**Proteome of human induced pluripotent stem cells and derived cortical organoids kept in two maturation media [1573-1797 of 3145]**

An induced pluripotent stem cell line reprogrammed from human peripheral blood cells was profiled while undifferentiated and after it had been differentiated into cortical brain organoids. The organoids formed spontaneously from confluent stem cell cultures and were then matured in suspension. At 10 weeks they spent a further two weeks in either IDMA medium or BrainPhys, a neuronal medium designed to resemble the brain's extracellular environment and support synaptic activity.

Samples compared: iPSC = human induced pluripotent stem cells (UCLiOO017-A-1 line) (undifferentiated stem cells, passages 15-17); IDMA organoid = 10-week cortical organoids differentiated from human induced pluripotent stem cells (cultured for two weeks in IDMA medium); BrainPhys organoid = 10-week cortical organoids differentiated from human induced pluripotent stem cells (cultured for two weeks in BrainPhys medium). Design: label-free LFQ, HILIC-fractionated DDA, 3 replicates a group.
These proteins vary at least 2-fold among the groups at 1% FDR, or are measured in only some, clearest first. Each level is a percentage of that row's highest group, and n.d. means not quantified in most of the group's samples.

- THUMPD3 tRNA (guanine(6)-N(2))-methyltransferase THUMP3: iPSC = 100, IDMA organoid = 24, BrainPhys organoid = 40
- PAK2 Serine/threonine-protein kinase PAK 2: iPSC = 30, IDMA organoid = 100, BrainPhys organoid = 47
- DNAJC10 DnaJ homolog subfamily C member 10: iPSC = 100, IDMA organoid = 24, BrainPhys organoid = 55
- RPL13A Large ribosomal subunit protein uL13: iPSC = 100, IDMA organoid = 34, BrainPhys organoid = 28
- RAB23 Ras-related protein Rab-23: iPSC = 30, IDMA organoid = 49, BrainPhys organoid = 100
- AKAP13 A-kinase anchor protein 13: iPSC = 100, IDMA organoid = 28, BrainPhys organoid = n.d.
- ETF1 Eukaryotic peptide chain release factor subunit 1: iPSC = 100, IDMA organoid = 31, BrainPhys organoid = 43
- CTTN Src substrate cortactin: iPSC = 100, IDMA organoid = 38, BrainPhys organoid = 28
- CBX5 Chromobox protein homolog 5: iPSC = 100, IDMA organoid = 61, BrainPhys organoid = 26
- TELO2 Telomere length regulation protein TEL2 homolog: iPSC = 100, IDMA organoid = 29, BrainPhys organoid = 36
- TMEM41B Transmembrane protein 41B: iPSC = 100, IDMA organoid = 24, BrainPhys organoid = 32
- RBMX RNA-binding motif protein, X chromosome: iPSC = 100, IDMA organoid = 50, BrainPhys organoid = 18
- LIN7A Protein lin-7 homolog A: iPSC = 29, IDMA organoid = 81, BrainPhys organoid = 100
- SDHA Succinate dehydrogenase [ubiquinone] flavoprotein subunit, mitochondrial: iPSC = 32, IDMA organoid = 91, BrainPhys organoid = 100
- CARS2 Probable cysteine--tRNA ligase, mitochondrial: iPSC = 24, IDMA organoid = 62, BrainPhys organoid = 100
- RETREG3 Reticulophagy regulator 3: iPSC = 25, IDMA organoid = 79, BrainPhys organoid = 100
- ANKRD50 Ankyrin repeat domain-containing protein 50: iPSC = 24, IDMA organoid = 100, BrainPhys organoid = 62
- SHMT2 Serine hydroxymethyltransferase, mitochondrial: iPSC = 100, IDMA organoid = 29, BrainPhys organoid = 57
- CPSF3 Cleavage and polyadenylation specificity factor subunit 3: iPSC = 100, IDMA organoid = 27, BrainPhys organoid = 30
- COTL1 Coactosin-like protein: iPSC = 31, IDMA organoid = 100, BrainPhys organoid = 23
- FAM98A Protein FAM98A: iPSC = 100, IDMA organoid = 31, BrainPhys organoid = 41
- EXOSC8 Exosome complex component RRP43: iPSC = 100, IDMA organoid = 43, BrainPhys organoid = 24
- GTF3C1 General transcription factor 3C polypeptide 1: iPSC = 100, IDMA organoid = 25, BrainPhys organoid = 25
- SLTM SAFB-like transcription modulator: iPSC = 100, IDMA organoid = 43, BrainPhys organoid = 28
- MB21D2 Nucleotidyltransferase MB21D2: iPSC = 100, IDMA organoid = 70, BrainPhys organoid = 24
- CMPK1 UMP-CMP kinase: iPSC = 31, IDMA organoid = 100, BrainPhys organoid = 79
- BTBD17 BTB/POZ domain-containing protein 17: iPSC = 19, IDMA organoid = 100, BrainPhys organoid = 20
- MRPL53 Large ribosomal subunit protein mL53: iPSC = 18, IDMA organoid = 58, BrainPhys organoid = 100
- TBL1XR1 F-box-like/WD repeat-containing protein TBL1XR1: iPSC = 100, IDMA organoid = 34, BrainPhys organoid = 24
- RNF214 RING finger protein 214: iPSC = 100, IDMA organoid = 59, BrainPhys organoid = 27
- YTHDC1 YTH domain-containing protein 1: iPSC = 100, IDMA organoid = 33, BrainPhys organoid = 26
- ACTR1B Beta-centractin: iPSC = 25, IDMA organoid = 86, BrainPhys organoid = 100
- RPS14 Small ribosomal subunit protein uS11: iPSC = 100, IDMA organoid = 34, BrainPhys organoid = 41
- HECTD3 E3 ubiquitin-protein ligase HECTD3: iPSC = 32, IDMA organoid = 100, BrainPhys organoid = 100
- HDLBP Vigilin: iPSC = 100, IDMA organoid = 46, BrainPhys organoid = 37
- ORC5 Origin recognition complex subunit 5: iPSC = 100, IDMA organoid = 28, BrainPhys organoid = 35
- PDXDC1 Pyridoxal-dependent decarboxylase domain-containing protein 1: iPSC = 100, IDMA organoid = 35, BrainPhys organoid = 25
- VCPKMT Protein N-lysine methyltransferase METTL21D: iPSC = 26, IDMA organoid = 72, BrainPhys organoid = 100
- MAT2B Methionine adenosyltransferase 2 subunit beta: iPSC = 100, IDMA organoid = 45, BrainPhys organoid = 29
- OPA1 Dynamin-like GTPase OPA1, mitochondrial: iPSC = 31, IDMA organoid = 100, BrainPhys organoid = 99
- LBR Delta(14)-sterol reductase LBR: iPSC = 100, IDMA organoid = 43, BrainPhys organoid = 21
- SRBD1 S1 RNA-binding domain-containing protein 1: iPSC = 100, IDMA organoid = 21, BrainPhys organoid = 21
- FASN Fatty acid synthase: iPSC = 100, IDMA organoid = 51, BrainPhys organoid = 34
- NAGLU Alpha-N-acetylglucosaminidase: iPSC = 25, IDMA organoid = 41, BrainPhys organoid = 100
- LONP2 Lon protease homolog 2, peroxisomal: iPSC = 25, IDMA organoid = 69, BrainPhys organoid = 100
- NCBP2 Nuclear cap-binding protein subunit 2: iPSC = 100, IDMA organoid = 30, BrainPhys organoid = 30
- TCEAL4 Transcription elongation factor A protein-like 4: iPSC = 57, IDMA organoid = 100, BrainPhys organoid = 27
- MRPS18A Large ribosomal subunit protein mL66: iPSC = 20, IDMA organoid = 49, BrainPhys organoid = 100
- SORD Sorbitol dehydrogenase: iPSC = 100, IDMA organoid = 45, BrainPhys organoid = 32
- SLC25A1 Tricarboxylate transport protein, mitochondrial: iPSC = 36, IDMA organoid = 96, BrainPhys organoid = 100
- DNAJB12 DnaJ homolog subfamily B member 12: iPSC = 100, IDMA organoid = 25, BrainPhys organoid = 35
- TRAF6 TNF receptor-associated factor 6: iPSC = 29, IDMA organoid = 59, BrainPhys organoid = 100
- CHLSN Protein cholesin: iPSC = 100, IDMA organoid = 47, BrainPhys organoid = 26
- CLASP2 Cytoplasmic linker associated protein 2: iPSC = 33, IDMA organoid = 100, BrainPhys organoid = 76
- PPP3R1 Calcineurin subunit B type 1: iPSC = 28, IDMA organoid = 100, BrainPhys organoid = 77
- NSFL1C NSFL1 cofactor p47: iPSC = 66, IDMA organoid = 100, BrainPhys organoid = 34
- UCHL1 Ubiquitin carboxyl-terminal hydrolase isozyme L1: iPSC = 32, IDMA organoid = 100, BrainPhys organoid = 60
- YWHAG 14-3-3 protein gamma: iPSC = 28, IDMA organoid = 100, BrainPhys organoid = 45
- EIF3D Eukaryotic translation initiation factor 3 subunit D: iPSC = 100, IDMA organoid = 39, BrainPhys organoid = 37
- BAZ1B Tyrosine-protein kinase BAZ1B: iPSC = 100, IDMA organoid = 47, BrainPhys organoid = 33
- NUP133 Nuclear pore complex protein Nup133: iPSC = 100, IDMA organoid = 31, BrainPhys organoid = 41
- HDGFL3 Hepatoma-derived growth factor-related protein 3: iPSC = 23, IDMA organoid = 100, BrainPhys organoid = 53
- MRPL45 Large ribosomal subunit protein mL45: iPSC = 100, IDMA organoid = 25, BrainPhys organoid = 73
- IKBKB Inhibitor of nuclear factor kappa-B kinase subunit beta: iPSC = 100, IDMA organoid = 26, BrainPhys organoid = n.d.
- SPEN Msx2-interacting protein: iPSC = 100, IDMA organoid = 26, BrainPhys organoid = n.d.
- DMD Dystrophin: iPSC = 19, IDMA organoid = 100, BrainPhys organoid = 66
- HK2 Hexokinase-2: iPSC = 100, IDMA organoid = 29, BrainPhys organoid = 21
- GLRX Glutaredoxin-1: iPSC = 25, IDMA organoid = 100, BrainPhys organoid = n.d.
- FADS1 Acyl-CoA (8-3)-desaturase: iPSC = 100, IDMA organoid = 30, BrainPhys organoid = 39
- KAT8 Histone acetyltransferase KAT8: iPSC = 100, IDMA organoid = 43, BrainPhys organoid = 23
- TCF20 Transcription factor 20: iPSC = 100, IDMA organoid = 40, BrainPhys organoid = n.d.
- PRDX6 Peroxiredoxin-6: iPSC = 100, IDMA organoid = 48, BrainPhys organoid = 33
- IARS1 Isoleucine--tRNA ligase, cytoplasmic: iPSC = 100, IDMA organoid = 38, BrainPhys organoid = 52
- PALM Paralemmin-1: iPSC = n.d., IDMA organoid = 100, BrainPhys organoid = 30
- ARGLU1 Arginine and glutamate-rich protein 1: iPSC = 100, IDMA organoid = 55, BrainPhys organoid = 24
- SLC6A17 Sodium-dependent neutral amino acid transporter SLC6A17: iPSC = n.d., IDMA organoid = 17, BrainPhys organoid = 100
- RPS8 Small ribosomal subunit protein eS8: iPSC = 100, IDMA organoid = 32, BrainPhys organoid = 51
- SCGN Secretagogin: iPSC = n.d., IDMA organoid = 100, BrainPhys organoid = 23
- ASH2L Set1/Ash2 histone methyltransferase complex subunit ASH2: iPSC = 100, IDMA organoid = 92, BrainPhys organoid = 31
- DIP2B Disco-interacting protein 2 homolog B: iPSC = 35, IDMA organoid = 74, BrainPhys organoid = 100
- RPL38 Large ribosomal subunit protein eL38: iPSC = 100, IDMA organoid = 32, BrainPhys organoid = 49
- KLC2 Kinesin light chain 2: iPSC = 36, IDMA organoid = 83, BrainPhys organoid = 100
- USP4 Ubiquitin carboxyl-terminal hydrolase 4: iPSC = 100, IDMA organoid = 59, BrainPhys organoid = 19
- WNK1 Serine/threonine-protein kinase WNK1: iPSC = 100, IDMA organoid = 42, BrainPhys organoid = 33
- ORC3 Origin recognition complex subunit 3: iPSC = 100, IDMA organoid = 37, BrainPhys organoid = 29
- MTAP S-methyl-5'-thioadenosine phosphorylase: iPSC = 100, IDMA organoid = 24, BrainPhys organoid = 17
- LGALS3 Galectin-3: iPSC = 27, IDMA organoid = 100, BrainPhys organoid = 22
- PEG10 Retrotransposon-derived protein PEG10: iPSC = 100, IDMA organoid = 80, BrainPhys organoid = 25
- MEPCE 7SK snRNA methylphosphate capping enzyme: iPSC = 100, IDMA organoid = 27, BrainPhys organoid = 24
- ASAP1 Arf-GAP with SH3 domain, ANK repeat and PH domain-containing protein 1: iPSC = 30, IDMA organoid = 100, BrainPhys organoid = 55
- TERF2IP Telomeric repeat-binding factor 2-interacting protein 1: iPSC = 37, IDMA organoid = 100, BrainPhys organoid = 33
- ATP5F1A ATP synthase F(1) complex subunit alpha, mitochondrial: iPSC = 34, IDMA organoid = 85, BrainPhys organoid = 100
- PRORP Mitochondrial ribonuclease P catalytic subunit: iPSC = 100, IDMA organoid = 27, BrainPhys organoid = n.d.
- TUT7 Terminal uridylyltransferase 7: iPSC = 100, IDMA organoid = 21, BrainPhys organoid = 25
- SRSF11 Serine/arginine-rich splicing factor 11: iPSC = 100, IDMA organoid = 37, BrainPhys organoid = 35
- PPP1R8 Nuclear inhibitor of protein phosphatase 1: iPSC = 100, IDMA organoid = 51, BrainPhys organoid = 22
- PTMS Parathymosin: iPSC = 18, IDMA organoid = 100, BrainPhys organoid = 47
- MECR Enoyl-[acyl-carrier-protein] reductase, mitochondrial: iPSC = 26, IDMA organoid = 90, BrainPhys organoid = 100
- SFSWAP Splicing factor, suppressor of white-apricot homolog: iPSC = 100, IDMA organoid = 26, BrainPhys organoid = n.d.
- SERINC1 Serine incorporator 1: iPSC = 20, IDMA organoid = 63, BrainPhys organoid = 100
- PICK1 PRKCA-binding protein: iPSC = 25, IDMA organoid = 62, BrainPhys organoid = 100
- FKBP3 Peptidyl-prolyl cis-trans isomerase FKBP3: iPSC = 100, IDMA organoid = 52, BrainPhys organoid = 29
- TPI1 Triosephosphate isomerase: iPSC = 33, IDMA organoid = 100, BrainPhys organoid = 93
- CLPP ATP-dependent Clp protease proteolytic subunit, mitochondrial: iPSC = 29, IDMA organoid = 69, BrainPhys organoid = 100
- YME1L1 ATP-dependent zinc metalloprotease YME1L1: iPSC = 100, IDMA organoid = 29, BrainPhys organoid = 46
- ATXN2L Ataxin-2-like protein: iPSC = 100, IDMA organoid = 57, BrainPhys organoid = 33
- NDUFS2 NADH dehydrogenase [ubiquinone] iron-sulfur protein 2, mitochondrial: iPSC = 33, IDMA organoid = 53, BrainPhys organoid = 100
- ADA Adenosine deaminase: iPSC = 100, IDMA organoid = 47, BrainPhys organoid = 21
- PRDX2 Peroxiredoxin-2: iPSC = 32, IDMA organoid = 100, BrainPhys organoid = 59
- ANKFY1 Rabankyrin-5: iPSC = 32, IDMA organoid = 58, BrainPhys organoid = 100
- RPL34 Large ribosomal subunit protein eL34: iPSC = 100, IDMA organoid = 34, BrainPhys organoid = 23
- BOD1 Biorientation of chromosomes in cell division protein 1: iPSC = 100, IDMA organoid = 30, BrainPhys organoid = n.d.
- DLD Dihydrolipoyl dehydrogenase, mitochondrial: iPSC = 32, IDMA organoid = 70, BrainPhys organoid = 100
- RENBP N-acylglucosamine 2-epimerase: iPSC = 21, IDMA organoid = n.d., BrainPhys organoid = 100
- SSB Lupus La protein: iPSC = 100, IDMA organoid = 45, BrainPhys organoid = 30
- MOB1B/MOB1A MOB kinase activator 1B: iPSC = 100, IDMA organoid = 50, BrainPhys organoid = 30
- SNRPB2 U2 small nuclear ribonucleoprotein B'': iPSC = 100, IDMA organoid = 58, BrainPhys organoid = 25
- WARS1 Tryptophan--tRNA ligase, cytoplasmic: iPSC = 100, IDMA organoid = 42, BrainPhys organoid = 31
- EXOC5 Exocyst complex component 5: iPSC = 33, IDMA organoid = 90, BrainPhys organoid = 100
- PRPF18 Pre-mRNA-splicing factor 18: iPSC = 100, IDMA organoid = 34, BrainPhys organoid = n.d.
- SPARC SPARC: iPSC = 100, IDMA organoid = 61, BrainPhys organoid = 29
- REEP5 Receptor expression-enhancing protein 5: iPSC = 26, IDMA organoid = 100, BrainPhys organoid = 59
- ACSS2 Acetyl-coenzyme A synthetase, cytoplasmic: iPSC = 35, IDMA organoid = 81, BrainPhys organoid = 100
- KARS1 Lysine--tRNA ligase: iPSC = 100, IDMA organoid = 37, BrainPhys organoid = 43
- ACSF3 Malonate--CoA ligase ACSF3, mitochondrial: iPSC = 29, IDMA organoid = 68, BrainPhys organoid = 100
- PAIP1 Polyadenylate-binding protein-interacting protein 1: iPSC = 31, IDMA organoid = 100, BrainPhys organoid = 87
- RPL19 Large ribosomal subunit protein eL19: iPSC = 100, IDMA organoid = 27, BrainPhys organoid = n.d.
- GALNS N-acetylgalactosamine-6-sulfatase: iPSC = 24, IDMA organoid = 41, BrainPhys organoid = 100
- TBCA Tubulin-specific chaperone A: iPSC = 100, IDMA organoid = 79, BrainPhys organoid = 32
- CUL5 Cullin-5: iPSC = 29, IDMA organoid = 100, BrainPhys organoid = 66
- TRIM28 Transcription intermediary factor 1-beta: iPSC = 100, IDMA organoid = 43, BrainPhys organoid = 36
- GPC4 Glypican-4: iPSC = 100, IDMA organoid = 43, BrainPhys organoid = 19
- ADSS2 Adenylosuccinate synthetase isozyme 2: iPSC = 100, IDMA organoid = 37, BrainPhys organoid = 35
- PPM1A Protein phosphatase 1A: iPSC = 33, IDMA organoid = 100, BrainPhys organoid = 79
- PDIA6 Protein disulfide-isomerase A6: iPSC = 100, IDMA organoid = 35, BrainPhys organoid = 52
- DGKA Diacylglycerol kinase alpha: iPSC = 29, IDMA organoid = 45, BrainPhys organoid = 100
- UBA1 Ubiquitin-like modifier-activating enzyme 1: iPSC = 39, IDMA organoid = 100, BrainPhys organoid = 81
- RBM25 RNA-binding protein 25: iPSC = 100, IDMA organoid = 59, BrainPhys organoid = 36
- AIMP1 Aminoacyl tRNA synthase complex-interacting multifunctional protein 1: iPSC = 100, IDMA organoid = 45, BrainPhys organoid = 32
- ATP5F1B ATP synthase F(1) complex subunit beta, mitochondrial: iPSC = 36, IDMA organoid = 66, BrainPhys organoid = 100
- RABGAP1 Rab GTPase-activating protein 1: iPSC = 35, IDMA organoid = 97, BrainPhys organoid = 100
- MORF4L1 Mortality factor 4-like protein 1: iPSC = 100, IDMA organoid = 37, BrainPhys organoid = 33
- MAP4 Microtubule-associated protein 4: iPSC = 100, IDMA organoid = 46, BrainPhys organoid = 29
- MFN1 Mitofusin-1: iPSC = 100, IDMA organoid = 32, BrainPhys organoid = 32
- ESD S-formylglutathione hydrolase: iPSC = 35, IDMA organoid = 100, BrainPhys organoid = 96
- CORO7 Coronin-7: iPSC = 31, IDMA organoid = 76, BrainPhys organoid = 100
- DAG1 Dystroglycan 1: iPSC = 100, IDMA organoid = 44, BrainPhys organoid = 30
- TMTC3 Protein O-mannosyl-transferase TMTC3: iPSC = 100, IDMA organoid = 34, BrainPhys organoid = 62
- CAMSAP1 Calmodulin-regulated spectrin-associated protein 1: iPSC = 37, IDMA organoid = 100, BrainPhys organoid = 69
- CLINT1 Clathrin interactor 1: iPSC = 100, IDMA organoid = 39, BrainPhys organoid = 32
- BCAP31 B-cell receptor-associated protein 31: iPSC = 100, IDMA organoid = 35, BrainPhys organoid = 35
- UQCRQ Cytochrome b-c1 complex subunit 8: iPSC = 30, IDMA organoid = 78, BrainPhys organoid = 100
- SOX5 Transcription factor SOX-5: iPSC = 21, IDMA organoid = 100, BrainPhys organoid = n.d.
- MYD88 Myeloid differentiation primary response protein MyD88: iPSC = 100, IDMA organoid = n.d., BrainPhys organoid = 33
- LTA4H Leukotriene A-4 hydrolase: iPSC = 100, IDMA organoid = 37, BrainPhys organoid = 36
- MCRIP1 Mapk-regulated corepressor-interacting protein 1: iPSC = 100, IDMA organoid = 71, BrainPhys organoid = 27
- MAT2A S-adenosylmethionine synthase isoform type-2: iPSC = 100, IDMA organoid = 40, BrainPhys organoid = 35
- KBTBD6 Kelch repeat and BTB domain-containing protein 6: iPSC = 28, IDMA organoid = 83, BrainPhys organoid = 100
- NSD3 Histone-lysine N-methyltransferase NSD3: iPSC = 65, IDMA organoid = 100, BrainPhys organoid = 21
- LARP1 La-related protein 1: iPSC = 100, IDMA organoid = 46, BrainPhys organoid = 39
- PABPC4 Polyadenylate-binding protein 4: iPSC = 100, IDMA organoid = 49, BrainPhys organoid = 36
- MARK3 MAP/microtubule affinity-regulating kinase 3: iPSC = 35, IDMA organoid = 85, BrainPhys organoid = 100
- CLUH Clustered mitochondria protein homolog: iPSC = 100, IDMA organoid = 37, BrainPhys organoid = 40
- IQCB1 IQ calmodulin-binding motif-containing protein 1: iPSC = 100, IDMA organoid = 31, BrainPhys organoid = 20
- UBAP2L Ubiquitin-associated protein 2-like: iPSC = 100, IDMA organoid = 46, BrainPhys organoid = 27
- HMGA1 High mobility group protein HMG-I/HMG-Y: iPSC = 100, IDMA organoid = 34, BrainPhys organoid = 31
- PPP1R14B Protein phosphatase 1 regulatory subunit 14B: iPSC = 100, IDMA organoid = 46, BrainPhys organoid = 28
- C11orf98 Uncharacterized protein C11orf98: iPSC = 100, IDMA organoid = 28, BrainPhys organoid = n.d.
- USP10 Ubiquitin carboxyl-terminal hydrolase 10: iPSC = 100, IDMA organoid = 50, BrainPhys organoid = 32
- RBBP9 Serine hydrolase RBBP9: iPSC = 26, IDMA organoid = 59, BrainPhys organoid = 100
- RPS15 Small ribosomal subunit protein uS19: iPSC = n.d., IDMA organoid = 100, BrainPhys organoid = 25
- GSTA4 Glutathione S-transferase A4: iPSC = n.d., IDMA organoid = 100, BrainPhys organoid = 31
- NECAP1 Adaptin ear-binding coat-associated protein 1: iPSC = 22, IDMA organoid = 98, BrainPhys organoid = 100
- PMM2 Phosphomannomutase 2: iPSC = 100, IDMA organoid = 31, BrainPhys organoid = 31
- PASK PAS domain-containing serine/threonine-protein kinase: iPSC = 100, IDMA organoid = 28, BrainPhys organoid = n.d.
- WIPF3 WAS/WASL-interacting protein family member 3: iPSC = 21, IDMA organoid = 100, BrainPhys organoid = 66
- ACAD8 Isobutyryl-CoA dehydrogenase, mitochondrial: iPSC = 30, IDMA organoid = 57, BrainPhys organoid = 100
- GAS6 Growth arrest-specific protein 6: iPSC = n.d., IDMA organoid = 23, BrainPhys organoid = 100
- DDHD2 Triacylglycerol hydrolase DDHD2: iPSC = n.d., IDMA organoid = 100, BrainPhys organoid = 46
- IGFBP2 Insulin-like growth factor-binding protein 2: iPSC = 29, IDMA organoid = 100, BrainPhys organoid = 58
- AGO4 Protein argonaute-4: iPSC = n.d., IDMA organoid = 100, BrainPhys organoid = 23
- SAMM50 Sorting and assembly machinery component 50 homolog: iPSC = 29, IDMA organoid = 64, BrainPhys organoid = 100
- TST Thiosulfate sulfurtransferase: iPSC = 100, IDMA organoid = 31, BrainPhys organoid = 45
- NUMB Protein numb homolog: iPSC = 100, IDMA organoid = 26, BrainPhys organoid = 53
- PDZD11 PDZ domain-containing protein 11: iPSC = 100, IDMA organoid = 24, BrainPhys organoid = n.d.
- RAB21 Ras-related protein Rab-21: iPSC = 32, IDMA organoid = 87, BrainPhys organoid = 100
- ZMYND8 MYND-type zinc finger-containing chromatin reader ZMYND8: iPSC = 100, IDMA organoid = 43, BrainPhys organoid = 36
- INTS4 Integrator complex subunit 4: iPSC = 100, IDMA organoid = 29, BrainPhys organoid = n.d.
- RASSF2 Ras association domain-containing protein 2: iPSC = 24, IDMA organoid = 82, BrainPhys organoid = 100
- FAM50A Protein FAM50A: iPSC = 100, IDMA organoid = 46, BrainPhys organoid = 31
- SAE1 SUMO-activating enzyme subunit 1: iPSC = 100, IDMA organoid = 35, BrainPhys organoid = 36
- CHKA Choline kinase alpha: iPSC = 100, IDMA organoid = 30, BrainPhys organoid = n.d.
- GNL1 Guanine nucleotide-binding protein-like 1: iPSC = 35, IDMA organoid = 90, BrainPhys organoid = 100
- EXOC1 Exocyst complex component 1: iPSC = 37, IDMA organoid = 100, BrainPhys organoid = 89
- SDE2 Splicing regulator SDE2: iPSC = 100, IDMA organoid = 21, BrainPhys organoid = n.d.
- ATP5MG ATP synthase F(0) complex subunit g, mitochondrial: iPSC = 26, IDMA organoid = 53, BrainPhys organoid = 100
- FAM118B Protein FAM118B: iPSC = 100, IDMA organoid = 35, BrainPhys organoid = 87
- TIMMDC1 Complex I assembly factor TIMMDC1, mitochondrial: iPSC = 100, IDMA organoid = 23, BrainPhys organoid = 36
- ELP2 Elongator complex protein 2: iPSC = 100, IDMA organoid = 35, BrainPhys organoid = 26
- WDR82 WD repeat-containing protein 82: iPSC = 30, IDMA organoid = 74, BrainPhys organoid = 100
- EPRS1 Bifunctional glutamate/proline--tRNA ligase: iPSC = 100, IDMA organoid = 46, BrainPhys organoid = 39
- RPE Ribulose-phosphate 3-epimerase: iPSC = 100, IDMA organoid = 27, BrainPhys organoid = 30
- CCNK Cyclin-K: iPSC = 100, IDMA organoid = 30, BrainPhys organoid = n.d.
- EIF3M Eukaryotic translation initiation factor 3 subunit M: iPSC = 100, IDMA organoid = 35, BrainPhys organoid = 24
- PCYT2 Ethanolamine-phosphate cytidylyltransferase: iPSC = 36, IDMA organoid = 100, BrainPhys organoid = 62
- TDP2 Tyrosyl-DNA phosphodiesterase 2: iPSC = 100, IDMA organoid = 29, BrainPhys organoid = n.d.
- GCN1 Stalled ribosome sensor GCN1: iPSC = 100, IDMA organoid = 36, BrainPhys organoid = 40
- PSMA2 Proteasome subunit alpha type-2: iPSC = 100, IDMA organoid = 48, BrainPhys organoid = 34
- NF2 Merlin: iPSC = n.d., IDMA organoid = 100, BrainPhys organoid = 39
- HSPA5 Endoplasmic reticulum chaperone BiP: iPSC = 100, IDMA organoid = 40, BrainPhys organoid = 59
- GNPAT Dihydroxyacetone phosphate acyltransferase: iPSC = 35, IDMA organoid = 56, BrainPhys organoid = 100
- RALGAPA2 Ral GTPase-activating protein subunit alpha-2: iPSC = n.d., IDMA organoid = 26, BrainPhys organoid = 100
- AK3 GTP:AMP phosphotransferase AK3, mitochondrial: iPSC = 32, IDMA organoid = 38, BrainPhys organoid = 100
- MIPEP Mitochondrial intermediate peptidase: iPSC = 100, IDMA organoid = 32, BrainPhys organoid = 61
- SMAP Small acidic protein: iPSC = 100, IDMA organoid = 26, BrainPhys organoid = n.d.
- KHSRP Far upstream element-binding protein 2: iPSC = 100, IDMA organoid = 61, BrainPhys organoid = 36
- USP32 Ubiquitin carboxyl-terminal hydrolase 32: iPSC = 68, IDMA organoid = 31, BrainPhys organoid = 100
- ABCD2 ATP-binding cassette sub-family D member 2: iPSC = n.d., IDMA organoid = 27, BrainPhys organoid = 100
- EPHA4 Ephrin type-A receptor 4: iPSC = n.d., IDMA organoid = 25, BrainPhys organoid = 100
- MRPL49 Large ribosomal subunit protein mL49: iPSC = 100, IDMA organoid = 26, BrainPhys organoid = 47
- FARSB Phenylalanine--tRNA ligase beta subunit: iPSC = 38, IDMA organoid = 100, BrainPhys organoid = 77
- HNRNPF Heterogeneous nuclear ribonucleoprotein F: iPSC = 100, IDMA organoid = 36, BrainPhys organoid = 54
- CAMLG Guided entry of tail-anchored proteins factor CAMLG: iPSC = 30, IDMA organoid = 100, BrainPhys organoid = 89
- CRYZL1 Quinone oxidoreductase-like protein 1: iPSC = 32, IDMA organoid = 100, BrainPhys organoid = 84
- EIF3L Eukaryotic translation initiation factor 3 subunit L: iPSC = 100, IDMA organoid = 38, BrainPhys organoid = 41